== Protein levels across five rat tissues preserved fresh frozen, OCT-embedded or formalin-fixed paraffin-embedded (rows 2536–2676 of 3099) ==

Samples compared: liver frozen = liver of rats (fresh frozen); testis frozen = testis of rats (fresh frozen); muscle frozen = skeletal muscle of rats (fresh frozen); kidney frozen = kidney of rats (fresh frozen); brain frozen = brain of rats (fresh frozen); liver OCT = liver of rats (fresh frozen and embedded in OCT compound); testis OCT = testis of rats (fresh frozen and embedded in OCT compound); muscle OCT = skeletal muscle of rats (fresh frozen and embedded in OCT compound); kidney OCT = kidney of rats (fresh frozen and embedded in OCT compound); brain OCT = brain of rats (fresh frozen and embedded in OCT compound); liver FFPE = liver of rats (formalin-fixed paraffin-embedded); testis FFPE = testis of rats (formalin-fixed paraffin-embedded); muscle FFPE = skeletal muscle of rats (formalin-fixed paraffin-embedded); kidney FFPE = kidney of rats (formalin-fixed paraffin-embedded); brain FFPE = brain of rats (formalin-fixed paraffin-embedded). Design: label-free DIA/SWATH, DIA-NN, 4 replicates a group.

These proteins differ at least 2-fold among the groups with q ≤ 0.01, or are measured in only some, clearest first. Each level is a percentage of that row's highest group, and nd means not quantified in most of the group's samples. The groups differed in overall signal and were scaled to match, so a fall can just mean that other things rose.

Gene name	Protein name	liver frozen	testis frozen	muscle frozen	kidney frozen	brain frozen	liver OCT	testis OCT	muscle OCT	kidney OCT	brain OCT	liver FFPE	testis FFPE	muscle FFPE	kidney FFPE	brain FFPE
Dnal1	Dynein axonemal light chain 1	nd	86	nd	nd	52	nd	100	nd	nd	61	nd	57	nd	nd	36
Kalrn	Kalirin	nd	nd	nd	65	26	nd	nd	nd	74	54	nd	nd	nd	100	nd
Ube2s	Ubiquitin-conjugating enzyme E2 S	nd	25	nd	nd	nd	nd	27	nd	nd	nd	nd	100	nd	nd	nd
Synrg	Synergin gamma	nd	31	nd	63	65	nd	43	nd	100	61	nd	35	nd	nd	41
Brd2	Bromodomain-containing protein 2	nd	94	nd	nd	nd	nd	100	nd	27	nd	nd	nd	nd	nd	nd
Supv3l1	ATP-dependent RNA helicase SUPV3L1, mitochondrial	42	49	nd	66	59	37	51	nd	66	43	60	100	nd	79	63
Rdh10	Retinol dehydrogenase 10	29	100	nd	nd	nd	39	nd	nd	nd	76	91	nd	nd	58	nd
Anks1b	Ankyrin repeat and sterile alpha motif domain-containing protein 1B	nd	nd	nd	nd	34	42	nd	nd	nd	100	17	nd	nd	nd	20
Gtpbp1	GTP-binding protein 1	32	93	nd	58	56	37	88	nd	71	56	65	100	nd	69	93
Lamp5	Lysosome-associated membrane glycoprotein 5	46	30	nd	nd	100	nd	36	nd	nd	37	50	25	nd	nd	45
Pde2a	cGMP-dependent 3',5'-cyclic phosphodiesterase	nd	nd	nd	nd	45	nd	nd	nd	9	100	30	nd	nd	nd	58
Gtf2a1	Transcription initiation factor IIA subunit 1	24	86	nd	36	58	nd	100	nd	nd	nd	nd	87	nd	nd	83
Fcgr2	Low affinity immunoglobulin gamma Fc region receptor II	100	nd	nd	nd	nd	80	nd	nd	nd	nd	33	nd	nd	nd	nd
Lipc	Hepatic triacylglycerol lipase	29	nd	nd	nd	nd	78	nd	nd	nd	nd	100	nd	nd	nd	nd
Rmdn3	Regulator of microtubule dynamics protein 3	100	40	nd	74	68	88	40	nd	69	56	69	62	nd	75	86
Becn1	Beclin-1	nd	71	nd	30	100	25	53	nd	nd	65	nd	82	nd	nd	57
Yars2	Tyrosine--tRNA ligase, mitochondrial	24	30	nd	78	42	59	38	nd	68	41	77	43	nd	100	99
Srp54	Signal recognition particle subunit SRP54	100	65	nd	61	44	78	63	nd	54	41	72	38	nd	47	46
Ampd1	AMP deaminase 1	nd	nd	23	100	10	nd	nd	71	62	37	nd	nd	45	nd	nd
Atat1	Alpha-tubulin N-acetyltransferase 1	nd	22	nd	nd	98	nd	23	nd	nd	100	nd	40	nd	nd	95
Rab28	Ras-related protein Rab-28	nd	89	nd	nd	54	nd	100	nd	21	33	nd	66	nd	nd	33
Lbr	Delta(14)-sterol reductase LBR	nd	100	nd	31	nd	nd	65	nd	35	nd	nd	36	nd	nd	28
Arf4/Arf5	ADP-ribosylation factor 4	81	71	nd	61	73	28	32	nd	44	100	nd	27	nd	nd	36
Dnajc17	DnaJ homolog subfamily C member 17	nd	19	nd	40	54	nd	nd	69	35	74	nd	16	nd	41	100
Mprip	Myosin phosphatase Rho-interacting protein	29	67	nd	45	34	34	61	nd	43	41	37	70	nd	100	32
Pes1	Pescadillo homolog	nd	23	nd	21	nd	nd	27	nd	nd	nd	nd	100	nd	nd	nd
Dmac2l	ATP synthase subunit s, mitochondrial	32	68	44	87	69	52	100	90	79	74	25	58	nd	65	61
Slc15a2	Solute carrier family 15 member 2	nd	nd	nd	41	26	nd	nd	nd	80	39	nd	nd	nd	100	33
Slc22a23	Solute carrier family 22 member 23	31	nd	nd	19	100	nd	nd	nd	nd	71	nd	nd	nd	nd	78
Miox	Inositol oxygenase	nd	nd	nd	100	nd	nd	nd	nd	82	nd	nd	nd	nd	51	nd
Acsl3	Fatty acid CoA ligase Acsl3	19	100	56	27	71	nd	91	72	23	63	nd	82	66	nd	54
Krt19	Keratin, type I cytoskeletal 19	nd	nd	nd	37	nd	15	26	nd	87	49	nd	nd	nd	100	nd
Mipep	Mitochondrial intermediate peptidase	55	50	73	82	38	70	46	45	72	35	100	55	nd	86	56
Enpp1	Ectonucleotide pyrophosphatase/phosphodiesterase family member 1	73	nd	87	47	100	97	45	nd	41	35	91	nd	nd	nd	nd
Synj2bp	Synaptojanin-2-binding protein	58	39	76	100	77	69	46	81	77	58	71	46	47	80	61
Rbm47	RNA-binding protein 47	39	36	nd	94	nd	49	58	nd	93	nd	78	nd	nd	100	nd
Pals1	Protein PALS1	26	nd	nd	75	48	nd	nd	nd	84	28	35	nd	nd	100	38
Vsig1	V-set and immunoglobulin domain-containing protein 1	nd	100	nd	nd	nd	nd	89	nd	nd	nd	nd	37	nd	nd	nd
Gaa	Lysosomal alpha-glucosidase	32	36	nd	48	62	31	48	nd	54	42	44	80	nd	66	100
Rnf40	E3 ubiquitin-protein ligase BRE1B	19	46	nd	nd	nd	nd	34	nd	nd	nd	22	100	nd	25	64
Ppm1j	Protein phosphatase 1J	nd	29	nd	nd	nd	nd	38	nd	nd	nd	nd	100	nd	nd	nd
Dlgap4	Disks large-associated protein 4	nd	84	nd	37	71	nd	69	nd	32	100	42	34	nd	nd	52
Ubr5	E3 ubiquitin-protein ligase UBR5	56	55	nd	94	nd	64	62	62	100	nd	33	75	56	62	80
Smc3	Structural maintenance of chromosomes protein 3	43	100	nd	52	34	38	81	nd	44	26	43	85	nd	37	72
Tomm20	Mitochondrial import receptor subunit TOM20 homolog	33	36	81	67	82	49	58	nd	100	74	31	27	nd	54	85
Snx17	Sorting nexin-17	55	28	nd	100	98	82	nd	nd	96	89	nd	nd	nd	nd	63
Ngef	Ephexin-1	nd	25	nd	nd	41	12	nd	nd	nd	100	14	nd	nd	nd	46
Ppp1r11	E3 ubiquitin-protein ligase PPP1R11	nd	52	nd	nd	100	19	60	nd	nd	71	nd	65	nd	nd	nd
Abhd5	1-acylglycerol-3-phosphate O-acyltransferase ABHD5	100	26	nd	nd	nd	55	32	nd	nd	nd	67	55	nd	nd	34
Prkci	Protein kinase C iota type	nd	29	nd	63	69	54	87	nd	100	96	42	22	nd	37	53
Txndc9	Thioredoxin domain-containing protein 9	41	80	nd	38	100	nd	97	nd	32	81	nd	49	nd	nd	nd
Nr3c1	Glucocorticoid receptor	74	nd	nd	19	nd	26	100	nd	nd	nd	nd	nd	nd	nd	nd
Entpd1	Ectonucleoside triphosphate diphosphohydrolase 1	nd	67	nd	100	15	nd	86	nd	96	nd	nd	74	nd	93	nd
Fhit	Bis(5'-adenosyl)-triphosphatase	27	41	nd	65	83	28	54	nd	50	100	78	74	nd	47	79
Elmo3	Engulfment and cell motility protein 3	44	nd	nd	56	nd	51	nd	nd	74	nd	76	nd	nd	100	nd
Golga7	Golgin subfamily A member 7	nd	nd	nd	23	64	nd	nd	nd	nd	55	nd	26	nd	nd	100
Proc	Vitamin K-dependent protein C	23	nd	nd	nd	nd	47	nd	nd	nd	nd	100	nd	nd	nd	nd
Ugt2b17	UDP-glucuronosyltransferase 2B17	59	nd	nd	80	nd	100	41	nd	48	18	18	nd	nd	nd	nd
Rab8b	Ras-related protein Rab-8B	39	33	nd	42	67	nd	27	nd	nd	71	nd	nd	nd	75	100
Cxadr	Coxsackievirus and adenovirus receptor homolog	100	25	nd	37	nd	76	85	nd	29	51	76	nd	nd	nd	nd
Vwa5a	von Willebrand factor A domain-containing protein 5A	79	29	nd	58	15	66	36	100	58	14	76	42	nd	81	28
Q6MG12	Uncharacterized protein C6orf136 homolog	nd	nd	nd	22	100	nd	nd	nd	nd	83	nd	nd	nd	nd	24
Cyp1a2	Cytochrome P450 1A2	100	nd	nd	nd	nd	56	32	nd	66	nd	44	nd	nd	nd	nd
Sart1	U4/U6.U5 tri-snRNP-associated protein 1	37	100	nd	34	33	40	100	nd	39	43	nd	58	nd	nd	nd
Vps52	Vacuolar protein sorting-associated protein 52 homolog	21	36	nd	49	82	28	41	nd	90	89	33	55	nd	100	87
Bbs2	BBSome complex member BBS2	nd	100	nd	28	31	nd	77	nd	nd	nd	nd	95	nd	nd	nd
Pold1	DNA polymerase delta catalytic subunit	nd	27	nd	nd	nd	nd	46	nd	nd	nd	nd	56	nd	nd	100
Sra1	Steroid receptor RNA activator 1	76	nd	nd	nd	nd	19	nd	nd	nd	89	100	67	nd	nd	nd
Bcar1	Breast cancer anti-estrogen resistance protein 1	51	nd	nd	65	27	nd	nd	nd	26	nd	nd	nd	nd	100	nd
Nat8l	N-acetylaspartate synthetase	nd	nd	nd	nd	42	nd	nd	nd	nd	23	nd	nd	nd	nd	100
Akt3	RAC-gamma serine/threonine-protein kinase	nd	nd	nd	43	100	40	81	nd	38	99	nd	38	nd	nd	nd
Polr2e	DNA-directed RNA polymerases I, II, and III subunit RPABC1	14	45	nd	18	nd	nd	46	nd	27	nd	39	100	nd	nd	46
Rfc2	Replication factor C subunit 2	17	50	nd	nd	nd	nd	45	nd	nd	nd	nd	35	nd	nd	100
Ccdc93	Coiled-coil domain-containing protein 93	84	41	nd	100	89	70	41	nd	92	78	52	nd	nd	74	74
Abhd16a	Phosphatidylserine lipase ABHD16A	nd	41	41	36	66	26	45	32	40	65	28	67	nd	59	100
Nos1	Nitric oxide synthase 1	nd	nd	nd	nd	25	nd	nd	50	nd	27	nd	nd	nd	nd	100
Ncbp1	Nuclear cap-binding protein subunit 1	nd	60	nd	43	38	30	63	nd	40	31	42	100	nd	65	57
Coro6	Coronin-6	nd	nd	97	nd	28	nd	nd	56	nd	21	nd	nd	100	nd	nd
Bscl2	Seipin	nd	41	nd	nd	nd	nd	42	nd	nd	nd	nd	100	nd	nd	nd
Casp6	Caspase-6	76	nd	nd	61	nd	74	nd	nd	39	nd	100	nd	nd	55	nd
Cplx2	Complexin-2	nd	nd	nd	nd	88	nd	nd	nd	nd	100	nd	nd	nd	nd	33
Slc4a3	Anion exchange protein 3	35	23	nd	29	70	48	nd	nd	59	68	nd	nd	nd	100	37
Psmd13	26S proteasome non-ATPase regulatory subunit 13	58	84	56	54	61	68	94	56	50	76	56	99	100	43	56
Snca	Alpha-synuclein	nd	nd	nd	nd	51	nd	nd	nd	nd	100	nd	nd	nd	nd	17
Mtus1	Microtubule-associated tumor suppressor 1 homolog	100	nd	nd	nd	nd	28	nd	nd	nd	nd	nd	nd	nd	nd	nd
Bspry	B box and SPRY domain-containing protein	nd	66	nd	nd	25	nd	73	nd	nd	100	39	97	nd	nd	nd
Cubn	Cubilin	nd	nd	nd	76	nd	nd	nd	nd	54	nd	nd	nd	nd	100	nd
Vti1a	Vesicle transport through interaction with t-SNAREs homolog 1A	46	nd	nd	23	46	nd	nd	nd	nd	52	nd	nd	nd	100	54
Arpp19	cAMP-regulated phosphoprotein 19	61	73	74	53	89	44	80	53	45	100	27	60	nd	nd	38
Dcx	Neuronal migration protein doublecortin	nd	40	nd	nd	45	nd	37	nd	nd	100	nd	25	nd	nd	17
Apex1	DNA repair nuclease/redox regulator APEX1	46	100	33	77	57	44	91	30	73	62	46	85	nd	52	67
Plod3	Multifunctional procollagen lysine hydroxylase and glycosyltransferase LH3	nd	22	nd	nd	100	nd	nd	nd	nd	37	34	nd	nd	nd	29
Plaat3	Phospholipase A and acyltransferase 3	100	31	nd	nd	35	nd	nd	nd	nd	nd	nd	nd	nd	nd	nd
Nup155	Nuclear pore complex protein Nup155	33	52	nd	53	64	58	60	nd	60	57	75	100	nd	75	35
Tbrg4	FAST kinase domain-containing protein 4	33	56	nd	64	56	28	50	nd	59	63	71	73	nd	74	100
Olfm1	Noelin	nd	nd	nd	nd	32	nd	nd	nd	nd	100	nd	nd	nd	nd	36
Ndufaf7	Protein arginine methyltransferase NDUFAF7, mitochondrial	33	36	nd	92	100	51	27	nd	83	93	55	nd	nd	80	82
Zwint	Outer kinetochore KNL1 complex subunit ZWINT	nd	37	nd	56	100	nd	43	nd	nd	71	nd	nd	nd	nd	40
Mtmr6	Phosphatidylinositol-3,5-bisphosphate 3-phosphatase MTMR6	nd	100	nd	58	40	nd	89	nd	46	54	nd	98	nd	51	nd
Alkbh3	Alpha-ketoglutarate-dependent dioxygenase alkB homolog 3	nd	21	100	nd	nd	nd	28	55	nd	nd	nd	52	nd	nd	nd
Raver1	Ribonucleoprotein PTB-binding 1	nd	52	nd	35	nd	nd	70	nd	36	nd	nd	100	nd	55	nd
Bpnt2	Golgi-resident adenosine 3',5'-bisphosphate 3'-phosphatase	50	76	nd	61	100	nd	55	nd	46	71	33	nd	nd	nd	nd
Hspb2	Heat shock protein beta-2	nd	nd	58	nd	nd	nd	nd	59	nd	nd	nd	nd	100	nd	nd
Sirt1	NAD-dependent protein deacetylase sirtuin-1	nd	100	nd	31	nd	nd	63	nd	nd	nd	nd	50	nd	nd	nd
Chtop	Chromatin target of PRMT1 protein	22	100	nd	nd	nd	nd	41	nd	nd	nd	nd	51	nd	nd	22
Washc2	WASH complex subunit 2	93	47	nd	100	69	52	28	nd	72	47	nd	nd	nd	nd	nd
Evl	Ena/VASP-like protein	51	72	nd	40	96	nd	70	nd	36	100	nd	nd	nd	nd	60
Preb	Guanine nucleotide-exchange factor SEC12	88	55	70	65	58	100	54	67	64	49	85	49	nd	82	44
Gucy1a1	Guanylate cyclase soluble subunit alpha-1	33	nd	nd	81	100	40	nd	nd	63	87	30	nd	nd	54	66
Prodh2	Hydroxyproline dehydrogenase	100	nd	nd	43	nd	78	nd	nd	42	nd	70	nd	nd	44	nd
Q6AY72	UPF0449 protein C19orf25 homolog	27	47	nd	nd	33	nd	50	nd	nd	nd	73	100	nd	nd	nd
Xrcc1	DNA repair protein XRCC1	42	85	nd	32	75	51	94	nd	41	22	43	100	nd	nd	nd
Rnase4	Ribonuclease 4	nd	15	nd	100	nd	nd	nd	nd	36	nd	nd	nd	nd	38	nd
Tbce	Tubulin-specific chaperone E	37	45	nd	35	82	nd	52	nd	34	89	54	49	nd	nd	100
Vti1b	Vesicle transport through interaction with t-SNAREs homolog 1B	36	43	nd	75	70	48	46	nd	75	94	51	73	nd	81	100
Plcd1	1-phosphatidylinositol 4,5-bisphosphate phosphodiesterase delta-1	28	40	66	30	72	nd	42	nd	31	71	39	53	nd	43	100
A0JPQ1	Uncharacterized protein C7orf57 homolog	nd	28	nd	100	nd	nd	31	nd	85	nd	nd	nd	nd	57	nd
Nf1	Neurofibromin	nd	39	nd	nd	92	nd	32	nd	nd	100	40	43	nd	nd	91
Gabrb3	Gamma-aminobutyric acid receptor subunit beta-3	nd	nd	nd	nd	24	nd	nd	nd	nd	100	nd	nd	nd	nd	60
Mpp3	MAGUK p55 subfamily member 3	nd	nd	nd	47	68	nd	nd	nd	nd	100	nd	nd	nd	nd	92
Scarb2	Lysosome membrane protein 2	71	71	41	67	82	89	90	88	100	99	71	68	nd	67	88
Prune1	Exopolyphosphatase PRUNE1	40	56	82	39	93	55	46	95	42	100	nd	41	nd	43	95
Arhgef7	Rho guanine nucleotide exchange factor 7	nd	59	nd	43	64	nd	44	nd	37	100	nd	66	nd	57	95
Knstrn	Small kinetochore-associated protein	nd	98	nd	nd	nd	nd	100	nd	nd	nd	nd	49	nd	nd	nd
Slc6a9	Sodium- and chloride-dependent glycine transporter 1	nd	nd	nd	nd	100	nd	nd	nd	nd	31	nd	nd	nd	nd	94
Aup1	Lipid droplet-regulating VLDL assembly factor AUP1	54	52	nd	31	nd	66	60	nd	46	nd	77	100	nd	73	94
Dnajc2	DnaJ homolog subfamily C member 2	72	95	nd	53	99	48	99	nd	49	100	36	83	nd	52	69
Txndc15	Thioredoxin domain-containing protein 15	82	28	nd	39	nd	72	nd	nd	nd	nd	100	52	nd	nd	nd
Apob	Apolipoprotein B-100	100	nd	nd	22	26	78	nd	nd	nd	21	62	nd	nd	25	nd
Spam1	Hyaluronidase PH-20	nd	95	nd	nd	nd	nd	100	nd	nd	nd	nd	50	nd	nd	nd
Gpr15lg	Protein GPR15LG	nd	47	nd	100	nd	22	nd	nd	nd	nd	nd	nd	nd	nd	nd
Mrps7	Small ribosomal subunit protein uS7m	61	45	96	100	71	69	54	nd	85	41	97	70	nd	80	44
Cdc42bpa	Serine/threonine-protein kinase MRCK alpha	nd	95	nd	38	61	100	63	nd	68	56	nd	nd	nd	91	nd
Vwa1	von Willebrand factor A domain-containing protein 1	nd	37	nd	64	53	nd	44	nd	78	31	nd	68	nd	91	100
Rbm10	RNA-binding protein 10	39	25	nd	33	35	32	21	nd	28	27	38	31	nd	nd	100
Ylpm1	YLP motif-containing protein 1	nd	72	nd	nd	40	nd	91	nd	51	nd	nd	100	nd	nd	82
Tnp2	Nuclear transition protein 2	nd	100	nd	nd	nd	nd	43	nd	nd	nd	nd	36	nd	nd	nd
Prpf6	Pre-mRNA-processing factor 6	32	83	nd	43	34	50	86	nd	37	29	45	100	nd	49	57
Myo1e	Unconventional myosin-Ie	30	nd	nd	70	52	54	nd	nd	62	24	49	nd	nd	100	53
Sumo1	Small ubiquitin-related modifier 1	67	100	nd	35	41	51	95	nd	47	33	86	80	nd	60	45
Rab29	Ras-related protein Rab-7L1	42	nd	nd	60	nd	47	27	nd	100	31	54	nd	nd	68	nd